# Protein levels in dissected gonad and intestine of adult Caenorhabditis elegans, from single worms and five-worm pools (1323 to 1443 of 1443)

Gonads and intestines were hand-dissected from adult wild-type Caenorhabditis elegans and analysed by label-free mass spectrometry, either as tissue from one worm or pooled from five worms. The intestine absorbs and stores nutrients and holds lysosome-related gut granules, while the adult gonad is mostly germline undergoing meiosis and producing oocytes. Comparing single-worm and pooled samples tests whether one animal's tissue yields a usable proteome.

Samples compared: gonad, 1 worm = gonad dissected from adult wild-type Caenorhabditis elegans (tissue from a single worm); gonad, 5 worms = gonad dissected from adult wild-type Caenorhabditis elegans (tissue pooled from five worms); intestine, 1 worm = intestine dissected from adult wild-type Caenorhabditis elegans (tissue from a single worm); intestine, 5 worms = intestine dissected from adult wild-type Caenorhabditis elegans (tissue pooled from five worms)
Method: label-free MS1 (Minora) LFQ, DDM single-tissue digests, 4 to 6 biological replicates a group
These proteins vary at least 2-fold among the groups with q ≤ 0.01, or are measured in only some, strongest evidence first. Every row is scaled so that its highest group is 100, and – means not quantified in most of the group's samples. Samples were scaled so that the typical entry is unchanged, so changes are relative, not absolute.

CELE_M28.10 (Flo11 domain-containing protein) [Q8I116]: gonad, 1 worm = –, gonad, 5 worms = –, intestine, 1 worm = 76, intestine, 5 worms = 100
prx-11 (PeRoXisome assembly factor) [O62103]: gonad, 1 worm = –, gonad, 5 worms = –, intestine, 1 worm = 100, intestine, 5 worms = 83
smc-3 (Structural maintenance of chromosomes protein 3) [B2FDA8]: gonad, 1 worm = 76, gonad, 5 worms = 100, intestine, 1 worm = –, intestine, 5 worms = –
ifb-2 (Intermediate filament protein ifb-2) [Q19286]: gonad, 1 worm = –, gonad, 5 worms = –, intestine, 1 worm = 88, intestine, 5 worms = 100
mcm-7 (DNA replication licensing factor MCM7) [O16297]: gonad, 1 worm = 53, gonad, 5 worms = 100, intestine, 1 worm = –, intestine, 5 worms = –
hum-8 (Myosin motor domain-containing protein) [U4PBY2]: gonad, 1 worm = –, gonad, 5 worms = –, intestine, 1 worm = 56, intestine, 5 worms = 100
cat-4 (GTP cyclohydrolase 1) [Q19980]: gonad, 1 worm = 100, gonad, 5 worms = 37, intestine, 1 worm = –, intestine, 5 worms = 70
ptr-21 (SSD domain-containing protein) [Q9N2Z6]: gonad, 1 worm = –, gonad, 5 worms = –, intestine, 1 worm = 55, intestine, 5 worms = 100
C01B10.6 (EGF-like domain-containing protein) [H2KYC9]: gonad, 1 worm = –, gonad, 5 worms = –, intestine, 1 worm = 53, intestine, 5 worms = 100
sgk-1 (Serine/threonine-protein kinase sgk-1) [Q2PJ68]: gonad, 1 worm = –, gonad, 5 worms = –, intestine, 1 worm = 100, intestine, 5 worms = 80
nhx-2 (Na(+)/H(+) exchanger protein 2) [Q8T5S1]: gonad, 1 worm = –, gonad, 5 worms = –, intestine, 1 worm = 100, intestine, 5 worms = 57
htp-1 (HORMA domain-containing protein) [Q20305]: gonad, 1 worm = 100, gonad, 5 worms = 57, intestine, 1 worm = –, intestine, 5 worms = –
ddo-2 (D-aspartate oxidase 2) [Q19564]: gonad, 1 worm = –, gonad, 5 worms = –, intestine, 1 worm = 73, intestine, 5 worms = 100
CELE_F19C7.2 (Serine protease K12H4.7) [Q19589]: gonad, 1 worm = –, gonad, 5 worms = 47, intestine, 1 worm = 81, intestine, 5 worms = 100
htp-3 (HORMA domain-containing protein) [O01820]: gonad, 1 worm = 100, gonad, 5 worms = 53, intestine, 1 worm = –, intestine, 5 worms = –
CELE_Y25C1A.13 (Delta(3,5)-Delta(2,4)-dienoyl-CoA isomerase, mitochondrial) [Q9TYL2]: gonad, 1 worm = –, gonad, 5 worms = –, intestine, 1 worm = 100, intestine, 5 worms = 89
tag-123 (Transmembrane 9 superfamily member) [O17388]: gonad, 1 worm = –, gonad, 5 worms = –, intestine, 1 worm = 100, intestine, 5 worms = 58
C49C8.5 (Fibrinogen C-terminal domain-containing protein) [Q18705]: gonad, 1 worm = –, gonad, 5 worms = –, intestine, 1 worm = 100, intestine, 5 worms = 58
C52B11.5 (NF-kappa-B inhibitor-interacting Ras-like protein 1) [Q18773]: gonad, 1 worm = –, gonad, 5 worms = –, intestine, 1 worm = 100, intestine, 5 worms = 63
pmp-4 (Peroxisomal Membrane Protein related) [O45730]: gonad, 1 worm = –, gonad, 5 worms = –, intestine, 1 worm = 64, intestine, 5 worms = 100
ugt-29 (glucuronosyltransferase) [H2L0C9]: gonad, 1 worm = –, gonad, 5 worms = –, intestine, 1 worm = 84, intestine, 5 worms = 100
inx-15 (Innexin) [O61786]: gonad, 1 worm = –, gonad, 5 worms = –, intestine, 1 worm = 100, intestine, 5 worms = 60
CELE_F58G6.7 (Copper transport protein) [Q95QD9]: gonad, 1 worm = –, gonad, 5 worms = –, intestine, 1 worm = 61, intestine, 5 worms = 100
acs-7 (Acyl-CoA synthetase 7) [Q17577]: gonad, 1 worm = –, gonad, 5 worms = –, intestine, 1 worm = 53, intestine, 5 worms = 100
daf-36 (Cholesterol 7-desaturase) [Q17938]: gonad, 1 worm = –, gonad, 5 worms = –, intestine, 1 worm = 100, intestine, 5 worms = 56
C15H9.4 (Transmembrane and coiled-coil domains protein 2) [Q18025]: gonad, 1 worm = –, gonad, 5 worms = –, intestine, 1 worm = 66, intestine, 5 worms = 100
cids-2 (CID domain-containing protein) [A5Z2V1]: gonad, 1 worm = 58, gonad, 5 worms = 100, intestine, 1 worm = –, intestine, 5 worms = –
CELE_Y49E10.16 (Lipase_3 domain-containing protein) [Q9XTU5]: gonad, 1 worm = –, gonad, 5 worms = –, intestine, 1 worm = 58, intestine, 5 worms = 100
ifp-1 (Intermediate filament protein ifp-1) [Q09501]: gonad, 1 worm = –, gonad, 5 worms = –, intestine, 1 worm = 62, intestine, 5 worms = 100
ugt-47 (Putative UDP-glucuronosyltransferase ugt-47) [Q21706]: gonad, 1 worm = –, gonad, 5 worms = –, intestine, 1 worm = 88, intestine, 5 worms = 100
pcp-1 (Putative serine protease pcp-1) [P34610]: gonad, 1 worm = –, gonad, 5 worms = –, intestine, 1 worm = 64, intestine, 5 worms = 100
perm-1 (PERMeable eggshell) [Q22090]: gonad, 1 worm = 62, gonad, 5 worms = 100, intestine, 1 worm = –, intestine, 5 worms = –
CELE_Y16B4A.2 (Carboxypeptidase) [K8ESM2]: gonad, 1 worm = –, gonad, 5 worms = –, intestine, 1 worm = 100, intestine, 5 worms = 66
dhs-18 (DeHydrogenases, Short chain) [Q18639]: gonad, 1 worm = –, gonad, 5 worms = –, intestine, 1 worm = 91, intestine, 5 worms = 100
CELE_F46G10.1 (BTB domain-containing protein) [Q20476]: gonad, 1 worm = –, gonad, 5 worms = –, intestine, 1 worm = 100, intestine, 5 worms = 66
CELE_F13D12.5 (Transmembrane protein) [Q19393]: gonad, 1 worm = 67, gonad, 5 worms = 100, intestine, 1 worm = –, intestine, 5 worms = –
clik-1 (CaLponIn-liKe proteins) [Q23050]: gonad, 1 worm = 81, gonad, 5 worms = 100, intestine, 1 worm = –, intestine, 5 worms = –
pept-1 (Peptide transporter family 1) [Q21219]: gonad, 1 worm = –, gonad, 5 worms = –, intestine, 1 worm = 67, intestine, 5 worms = 100
C12D12.1 (IgGFc_binding domain-containing protein) [H2KYQ3]: gonad, 1 worm = –, gonad, 5 worms = –, intestine, 1 worm = 100, intestine, 5 worms = 65
CELE_T08B1.1 (MFS domain-containing protein) [A0A0K3AVV4]: gonad, 1 worm = –, gonad, 5 worms = –, intestine, 1 worm = 100, intestine, 5 worms = 65
C26B9.5 (Serine protease K12H4.7) [Q18198]: gonad, 1 worm = –, gonad, 5 worms = –, intestine, 1 worm = 70, intestine, 5 worms = 100
ifd-2 (Intermediate filament protein ifd-2) [Q19782]: gonad, 1 worm = –, gonad, 5 worms = –, intestine, 1 worm = 100, intestine, 5 worms = 67
F56F10.1 (Putative serine protease F56F10.1) [P90893]: gonad, 1 worm = –, gonad, 5 worms = –, intestine, 1 worm = 71, intestine, 5 worms = 100
nep-22 (NEPrilysin metallopeptidase family) [Q22763]: gonad, 1 worm = –, gonad, 5 worms = –, intestine, 1 worm = 74, intestine, 5 worms = 100
CELE_Y46D2A.2 (CUB_2 domain-containing protein) [Q9N4X1]: gonad, 1 worm = –, gonad, 5 worms = –, intestine, 1 worm = 100, intestine, 5 worms = 69
CELE_K11H12.4 (CUB_2 domain-containing protein) [P91369]: gonad, 1 worm = –, gonad, 5 worms = –, intestine, 1 worm = 100, intestine, 5 worms = 70
faah-3 (Amidase domain-containing protein) [O45089]: gonad, 1 worm = –, gonad, 5 worms = –, intestine, 1 worm = 71, intestine, 5 worms = 100
dhcr-24 (Delta(24)-sterol reductase homolog dhcr-24) [O17397]: gonad, 1 worm = –, gonad, 5 worms = –, intestine, 1 worm = 100, intestine, 5 worms = 91
CELE_T21B10.4 (Uncharacterized protein) [Q22625]: gonad, 1 worm = 100, gonad, 5 worms = 68, intestine, 1 worm = –, intestine, 5 worms = –
CELE_ZK899.2 (Acyltransferase 3 domain-containing protein) [Q23660]: gonad, 1 worm = –, gonad, 5 worms = –, intestine, 1 worm = 100, intestine, 5 worms = 71
C49A9.9 (FHA domain-containing protein) [Q9BKP7]: gonad, 1 worm = –, gonad, 5 worms = –, intestine, 1 worm = 100, intestine, 5 worms = 66
hum-4 (Heavy chain, Unconventional Myosin) [Q20456]: gonad, 1 worm = –, gonad, 5 worms = –, intestine, 1 worm = 70, intestine, 5 worms = 100
ain-1 (ALG-1 INteracting protein) [Q17740]: gonad, 1 worm = –, gonad, 5 worms = –, intestine, 1 worm = 82, intestine, 5 worms = 100
pycr-1 (pyrroline-5-carboxylate reductase) [Q21544]: gonad, 1 worm = –, gonad, 5 worms = –, intestine, 1 worm = 88, intestine, 5 worms = 100
CELE_K08D8.6 (CUB_2 domain-containing protein) [G5ECH9]: gonad, 1 worm = –, gonad, 5 worms = –, intestine, 1 worm = 100, intestine, 5 worms = 75
lfi-1 (Lin-5 (Five) Interacting protein) [A0A5E4LWV7]: gonad, 1 worm = –, gonad, 5 worms = –, intestine, 1 worm = 92, intestine, 5 worms = 100
CELE_T04F3.4 (EF-hand domain-containing protein) [Q22159]: gonad, 1 worm = –, gonad, 5 worms = –, intestine, 1 worm = 100, intestine, 5 worms = 72
CELE_F58F9.3 (Restriction endonuclease) [Q20990]: gonad, 1 worm = –, gonad, 5 worms = –, intestine, 1 worm = 100, intestine, 5 worms = 76
him-1 (Structural maintenance of chromosomes protein 1) [O01789]: gonad, 1 worm = 100, gonad, 5 worms = 70, intestine, 1 worm = –, intestine, 5 worms = –
inx-16 (Innexin-16) [O61787]: gonad, 1 worm = –, gonad, 5 worms = –, intestine, 1 worm = 78, intestine, 5 worms = 100
C18E9.5 (Conserved domain protein) [Q18091]: gonad, 1 worm = –, gonad, 5 worms = –, intestine, 1 worm = 80, intestine, 5 worms = 100
haf-4 (ABC-type antigen peptide transporter) [Q9TZD9]: gonad, 1 worm = –, gonad, 5 worms = –, intestine, 1 worm = 100, intestine, 5 worms = 94
B0272.4 (Uncharacterized protein B0272.4) [P41942]: gonad, 1 worm = –, gonad, 5 worms = –, intestine, 1 worm = 100, intestine, 5 worms = 71
scav-4 (SCAVenger receptor (CD36 family) related) [Q19344]: gonad, 1 worm = –, gonad, 5 worms = –, intestine, 1 worm = 76, intestine, 5 worms = 100
CELE_F49E2.2 (SH3 domain-containing protein) [A6ZJ46]: gonad, 1 worm = –, gonad, 5 worms = –, intestine, 1 worm = 76, intestine, 5 worms = 100
him-3 (HORMA domain-containing protein) [G5EBG0]: gonad, 1 worm = 100, gonad, 5 worms = 91, intestine, 1 worm = –, intestine, 5 worms = –
C29F3.7 (CUB_2 domain-containing protein) [O17616]: gonad, 1 worm = –, gonad, 5 worms = –, intestine, 1 worm = 76, intestine, 5 worms = 100
gly-4 (Polypeptide N-acetylgalactosaminyltransferase 4) [Q8I136]: gonad, 1 worm = –, gonad, 5 worms = –, intestine, 1 worm = 100, intestine, 5 worms = 74
C50F4.1 (CHK domain-containing protein) [Q18739]: gonad, 1 worm = –, gonad, 5 worms = –, intestine, 1 worm = 100, intestine, 5 worms = 90
cpt-5 (Carn_acyltransf domain-containing protein) [G5EG54]: gonad, 1 worm = –, gonad, 5 worms = –, intestine, 1 worm = 78, intestine, 5 worms = 100
pho-1 (Intestinal acid phosphatase) [Q19076]: gonad, 1 worm = –, gonad, 5 worms = –, intestine, 1 worm = 80, intestine, 5 worms = 100
CELE_Y73B6BL.31 (TPT domain-containing protein) [Q95XC7]: gonad, 1 worm = –, gonad, 5 worms = –, intestine, 1 worm = 79, intestine, 5 worms = 100
pmp-1 (Peroxisomal Membrane Protein related) [Q18597]: gonad, 1 worm = –, gonad, 5 worms = –, intestine, 1 worm = 83, intestine, 5 worms = 100
C05D2.8 (DUF3598 domain-containing protein) [O45136]: gonad, 1 worm = –, gonad, 5 worms = –, intestine, 1 worm = 100, intestine, 5 worms = 79
CELE_T01D3.6 (IgGFc-binding protein-like) [G5EDT4]: gonad, 1 worm = –, gonad, 5 worms = –, intestine, 1 worm = 81, intestine, 5 worms = 100
ani-2 (Anillin-like protein 2) [Q09994]: gonad, 1 worm = 81, gonad, 5 worms = 100, intestine, 1 worm = –, intestine, 5 worms = –
T16G12.1 (Putative aminopeptidase-2) [Q22531]: gonad, 1 worm = –, gonad, 5 worms = –, intestine, 1 worm = 84, intestine, 5 worms = 100
eps-8 (SH3 domain-containing protein) [A0A4V6M3U0]: gonad, 1 worm = –, gonad, 5 worms = –, intestine, 1 worm = 100, intestine, 5 worms = 83
jhdm-1 (JmjC domain-containing histone demethylation protein 1) [Q95Q98]: gonad, 1 worm = 100, gonad, 5 worms = 84, intestine, 1 worm = –, intestine, 5 worms = –
acox-1.3 (Acyl-coenzyme A oxidase acox-1.3) [O62138]: gonad, 1 worm = –, gonad, 5 worms = –, intestine, 1 worm = 84, intestine, 5 worms = 100
prx-14 (Peroxisomal membrane protein PEX14) [Q93930]: gonad, 1 worm = –, gonad, 5 worms = –, intestine, 1 worm = 100, intestine, 5 worms = 82
cyp-37a1 (CYtochrome P450 family) [Q9XVA6]: gonad, 1 worm = –, gonad, 5 worms = –, intestine, 1 worm = 86, intestine, 5 worms = 100
CELE_F54C9.9 (Protein KRI1 homolog) [Q20760]: gonad, 1 worm = 100, gonad, 5 worms = 95, intestine, 1 worm = –, intestine, 5 worms = –
ctsa-3.1 (Serine carboxypeptidase ctsa-3.1) [P52716]: gonad, 1 worm = –, gonad, 5 worms = –, intestine, 1 worm = 100, intestine, 5 worms = 86
CELE_Y87G2A.2 (Acyl-coenzyme A thioesterase 8) [Q9U1Q5]: gonad, 1 worm = –, gonad, 5 worms = –, intestine, 1 worm = 87, intestine, 5 worms = 100
unc-87 (Protein unc-87) [P37806]: gonad, 1 worm = 100, gonad, 5 worms = 88, intestine, 1 worm = –, intestine, 5 worms = –
CELE_F37C4.6 (Amino_oxidase domain-containing protein) [O61196]: gonad, 1 worm = –, gonad, 5 worms = –, intestine, 1 worm = 100, intestine, 5 worms = 89
itx-1 (InTestinal NeureXin-like) [O45000]: gonad, 1 worm = –, gonad, 5 worms = –, intestine, 1 worm = 91, intestine, 5 worms = 100
CELE_T19D12.1 (VWFA domain-containing protein) [Q22579]: gonad, 1 worm = –, gonad, 5 worms = –, intestine, 1 worm = 100, intestine, 5 worms = 89
prx-3 (Peroxisomal assembly protein PEX3) [Q18028]: gonad, 1 worm = –, gonad, 5 worms = –, intestine, 1 worm = 91, intestine, 5 worms = 100
ifc-1 (Intermediate filament protein ifc-1) [O45168]: gonad, 1 worm = –, gonad, 5 worms = –, intestine, 1 worm = 100, intestine, 5 worms = 89
CELE_R09H10.5 (EGF-like domain-containing protein) [Q21884]: gonad, 1 worm = –, gonad, 5 worms = –, intestine, 1 worm = 100, intestine, 5 worms = 90
pgp-2 (p-GlycoProtein related) [A0A0K3AQN5]: gonad, 1 worm = –, gonad, 5 worms = –, intestine, 1 worm = 93, intestine, 5 worms = 100
pcp-3 (Prolyl Carboxy Peptidase like) [O02252]: gonad, 1 worm = –, gonad, 5 worms = –, intestine, 1 worm = 100, intestine, 5 worms = 91
nrf-6 (Nose resistant to fluoxetine protein 6) [Q09225]: gonad, 1 worm = –, gonad, 5 worms = –, intestine, 1 worm = 93, intestine, 5 worms = 100
slc-36.2 (Aa_trans domain-containing protein) [G4SQY7]: gonad, 1 worm = –, gonad, 5 worms = –, intestine, 1 worm = 100, intestine, 5 worms = 93
C03F11.3 (Uncharacterized protein C03F11.3) [Q11124]: gonad, 1 worm = –, gonad, 5 worms = –, intestine, 1 worm = 100, intestine, 5 worms = 93
morc-1 (ATPase morc-1) [Q23243]: gonad, 1 worm = 94, gonad, 5 worms = 100, intestine, 1 worm = –, intestine, 5 worms = –
nspg-10 (Nematode Specific Peptide family) [Q19591]: gonad, 1 worm = –, gonad, 5 worms = –, intestine, 1 worm = 100, intestine, 5 worms = 99
CELE_R08E3.1 (EGF-like domain-containing protein) [Q21850]: gonad, 1 worm = –, gonad, 5 worms = –, intestine, 1 worm = 100, intestine, 5 worms = 95
C49C3.4 (EGF-like domain-containing protein) [Q9XUF9]: gonad, 1 worm = –, gonad, 5 worms = –, intestine, 1 worm = 95, intestine, 5 worms = 100
vha-6 (V-type proton ATPase 116 kDa subunit a 3) [G5EGP4]: gonad, 1 worm = –, gonad, 5 worms = –, intestine, 1 worm = 95, intestine, 5 worms = 100
C06H5.6 (MFS domain-containing protein) [G5EDA7]: gonad, 1 worm = –, gonad, 5 worms = –, intestine, 1 worm = 99, intestine, 5 worms = 100
fpn-1.1 (Solute carrier family 40 member) [Q8IA95]: gonad, 1 worm = –, gonad, 5 worms = –, intestine, 1 worm = 100, intestine, 5 worms = 96
syp-4 (Synaptonemal complex protein 4) [Q9N5K3]: gonad, 1 worm = 96, gonad, 5 worms = 100, intestine, 1 worm = –, intestine, 5 worms = –
CELE_F56D5.6 (FK506-binding protein 5-like) [Q20881]: gonad, 1 worm = –, gonad, 5 worms = –, intestine, 1 worm = 100, intestine, 5 worms = 96
mboa-3 (Lysophospholipid acyltransferase) [G5EC53]: gonad, 1 worm = –, gonad, 5 worms = –, intestine, 1 worm = 97, intestine, 5 worms = 100
ptr-24 (SSD domain-containing protein) [B6VQ56]: gonad, 1 worm = –, gonad, 5 worms = –, intestine, 1 worm = 97, intestine, 5 worms = 100
ifo-1 (Intermediate Filament Organize) [Q20330]: gonad, 1 worm = –, gonad, 5 worms = –, intestine, 1 worm = 100, intestine, 5 worms = 97
zig-9 (Ig-like domain-containing protein) [Q95Y79]: gonad, 1 worm = –, gonad, 5 worms = –, intestine, 1 worm = 98, intestine, 5 worms = 100
CELE_T24C12.3 (PfkB domain-containing protein) [Q22721]: gonad, 1 worm = –, gonad, 5 worms = –, intestine, 1 worm = 100, intestine, 5 worms = 98
CELE_F54E2.1 (CUB_2 domain-containing protein) [Q9TXK1]: gonad, 1 worm = –, gonad, 5 worms = –, intestine, 1 worm = 100, intestine, 5 worms = 99
hum-5 (Heavy chain, Unconventional Myosin) [G5ECZ0]: gonad, 1 worm = –, gonad, 5 worms = –, intestine, 1 worm = 100, intestine, 5 worms = 100
C31H5.6 (BAAT/acyl-CoA thioester hydrolase protein) [B3WFZ3]: gonad, 1 worm = –, gonad, 5 worms = –, intestine, 1 worm = 100, intestine, 5 worms = 100
ifd-1 (Intermediate filament protein ifd-1) [Q86DC6]: gonad, 1 worm = –, gonad, 5 worms = –, intestine, 1 worm = 100, intestine, 5 worms = 100
CELE_Y48G8AL.13 (TLC domain-containing protein) [Q9BL09]: gonad, 1 worm = –, gonad, 5 worms = –, intestine, 1 worm = 100, intestine, 5 worms = –
CELE_F21D5.3 (Plastocyanin-like domain-containing protein) [Q19687]: gonad, 1 worm = –, gonad, 5 worms = –, intestine, 1 worm = –, intestine, 5 worms = 100
CELE_T25G12.6 (VWFA domain-containing protein) [Q22783]: gonad, 1 worm = –, gonad, 5 worms = –, intestine, 1 worm = –, intestine, 5 worms = 100
hpo-6 (CUB_2 domain-containing protein) [Q95Y17]: gonad, 1 worm = –, gonad, 5 worms = –, intestine, 1 worm = 100, intestine, 5 worms = –
ctsa-4.2 (Carboxypeptidase) [O76725]: gonad, 1 worm = –, gonad, 5 worms = –, intestine, 1 worm = –, intestine, 5 worms = 100
drd-5 (Dietary restriction down regulated) [Q20840]: gonad, 1 worm = –, gonad, 5 worms = –, intestine, 1 worm = 100, intestine, 5 worms = –